# Lipids in Drosophila heads with neuronal α-synuclein and glial Ak1 knockdown

Heads of adult fruit flies from four genotypes were analysed by reversed-phase LC-MS in positive ion mode, which mainly captures neutral lipids and phospholipids. The genotypes are controls, glial knockdown of adenylate kinase 1 (Ak1), neuronal expression of human α-synuclein (a Parkinson's disease model), and the combination. Ak1 helps balance adenine nucleotides, and its glial knockdown raises adenosine in the fly brain.

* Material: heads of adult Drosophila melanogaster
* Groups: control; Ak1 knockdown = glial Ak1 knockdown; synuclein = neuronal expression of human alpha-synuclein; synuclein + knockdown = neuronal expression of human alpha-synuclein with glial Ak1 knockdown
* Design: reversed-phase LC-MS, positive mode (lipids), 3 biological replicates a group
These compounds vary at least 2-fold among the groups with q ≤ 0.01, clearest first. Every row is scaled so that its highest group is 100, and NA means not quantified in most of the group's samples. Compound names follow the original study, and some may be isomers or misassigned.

| name | control | Ak1 knockdown | synuclein | synuclein + knockdown |
| --- | --- | --- | --- | --- |
| TG 56:4 | 22 | 32 | 47 | 100 |
| TG 56:3 | 19 | 19 | 30 | 100 |
| TG 43:0 | 100 | 42 | 93 | 57 |
| TG 41:0 | 100 | 47 | 90 | 62 |
| CE 18:1 | 68 | 100 | 39 | 76 |
| TG 54:2 | 42 | 45 | 62 | 100 |
| LPC 18:0 | 65 | 100 | 46 | 75 |
| PC P-36:2 or PC O-36:3 | 100 | 99 | 48 | 63 |
| TG 56:2 | 41 | 42 | 49 | 100 |
| TG 51:1 | 58 | 44 | 100 | 67 |
| TG 55:3 | 56 | 46 | 93 | 100 |

Long-chain triglycerides such as TG 56:4, TG 56:3, TG 56:2 and TG 54:2 reach their highest levels in α-synuclein flies with the glial Ak1 knockdown. Short odd-chain triglycerides (TG 41:0, TG 43:0) are instead highest in controls, with α-synuclein flies without the knockdown close behind. Whole heads include fat body, so triglyceride differences may not come from brain tissue.